Title: Protein levels in type I and type II soleus fibres of wild-type, heterozygous and homozygous Flnc p.W2711X knock-in mice

Filamin C is an actin-crosslinking protein of striated muscle that sits at Z-discs and myotendinous junctions. The mouse p.W2711X knock-in mirrors the most frequent human myofibrillar myopathy mutation, p.W2710X, which removes the last 16 amino acids and abolishes dimerisation through Ig-like domain 24. Soleus sections were stained for slow myosin so that type I fibres could be told apart from unstained type II fibres, and the sarcoplasm of each fibre type was cut out by laser microdissection from wild-type, heterozygous and homozygous mice.

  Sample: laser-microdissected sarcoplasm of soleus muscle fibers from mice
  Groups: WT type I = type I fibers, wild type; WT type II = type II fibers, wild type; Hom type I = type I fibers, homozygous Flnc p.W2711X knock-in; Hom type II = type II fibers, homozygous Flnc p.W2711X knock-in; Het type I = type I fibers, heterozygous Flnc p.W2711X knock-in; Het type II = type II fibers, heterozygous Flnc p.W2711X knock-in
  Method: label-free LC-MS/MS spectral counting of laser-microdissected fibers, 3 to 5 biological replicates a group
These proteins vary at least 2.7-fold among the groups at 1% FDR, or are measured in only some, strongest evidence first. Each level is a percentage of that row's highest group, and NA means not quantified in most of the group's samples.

  Myh7 (Myosin-7) [WT type I = 92, WT type II = 13, Hom type I = 100, Hom type II = 16, Het type I = 97, Het type II = 27]
  Tpm3 (Tropomyosin alpha-3 chain) [WT type I = 67, WT type II = 16, Hom type I = 90, Hom type II = 23, Het type I = 100, Het type II = 36]
  Myl11 (Myosin regulatory light chain 11) [WT type I = 20, WT type II = 83, Hom type I = 19, Hom type II = 85, Het type I = 31, Het type II = 100]
  Mybpc2 (Myosin-binding protein C, fast-type) [WT type I = 24, WT type II = 77, Hom type I = 8, Hom type II = 56, Het type I = 51, Het type II = 100]
  Tnnt1 (Troponin T, slow skeletal muscle) [WT type I = 100, WT type II = 24, Hom type I = 83, Hom type II = 22, Het type I = 85, Het type II = 17]
  Tnni2 (Troponin I, fast skeletal muscle) [WT type I = 38, WT type II = 100, Hom type I = 15, Hom type II = 68, Het type I = 24, Het type II = 76]
  Atp2a2 (Sarcoplasmic/endoplasmic reticulum calcium ATPase 2) [WT type I = 95, WT type II = 32, Hom type I = 100, Hom type II = 26, Het type I = 95, Het type II = 32]
  Myh1 (Myosin-1) [WT type I = 14, WT type II = 74, Hom type I = 15, Hom type II = 59, Het type I = 24, Het type II = 100]
  Tnni1 (Troponin I, slow skeletal muscle) [WT type I = 100, WT type II = 25, Hom type I = 96, Hom type II = 29, Het type I = 90, Het type II = 31]
  Myl2 (Myosin regulatory light chain 2, ventricular/cardiac muscle isoform) [WT type I = 94, WT type II = 27, Hom type I = 100, Hom type II = 34, Het type I = 94, Het type II = 37]
  Myh2 (Myosin-2) [WT type I = 33, WT type II = 89, Hom type I = 39, Hom type II = 100, Het type I = 41, Het type II = 99]
  Tnnc2 (Troponin C, skeletal muscle) [WT type I = 28, WT type II = 88, Hom type I = 22, Hom type II = 85, Het type I = 28, Het type II = 100]
  Myom2 (Myomesin-2) [WT type I = 13, WT type II = 82, Hom type I = 14, Hom type II = 100, Het type I = 21, Het type II = 94]
  Myl1 (Myosin light chain 1/3, skeletal muscle isoform) [WT type I = 33, WT type II = 79, Hom type I = 43, Hom type II = 90, Het type I = 49, Het type II = 100]
  Dmd (Dystrophin) [WT type I = 100, WT type II = 68, Hom type I = 13, Hom type II = 27, Het type I = 11, Het type II = 31]
  Myl6b (Myosin light chain 6B) [WT type I = 100, WT type II = 34, Hom type I = 98, Hom type II = 36, Het type I = 77, Het type II = 41]
  Cacna2d1 (Voltage-dependent calcium channel subunit alpha-2/delta-1) [WT type I = 34, WT type II = 94, Hom type I = 20, Hom type II = 87, Het type I = 48, Het type II = 100]
  Actn3 (Alpha-actinin-3) [WT type I = 53, WT type II = 100, Hom type I = 14, Hom type II = 74, Het type I = 35, Het type II = 86]
  Cryab (Alpha-crystallin B chain) [WT type I = 86, WT type II = 55, Hom type I = 100, Hom type II = 62, Het type I = 97, Het type II = 21]
  Synpo2l (Synaptopodin 2-like protein) [WT type I = 91, WT type II = 75, Hom type I = 100, Hom type II = 61, Het type I = 66, Het type II = 35]

Slow-fibre isoforms such as Myh7, Tnnt1, Tnni1, Myl2 and the calcium pump Atp2a2 peak in the type I groups, while fast isoforms (Myh1, Myh2, Tnni2, Tnnc2, Mybpc2, Actn3, Myom2) peak in the type II groups, consistently across all three genotypes. Dystrophin is highest in wild-type type I fibres and lower in both knock-in genotypes.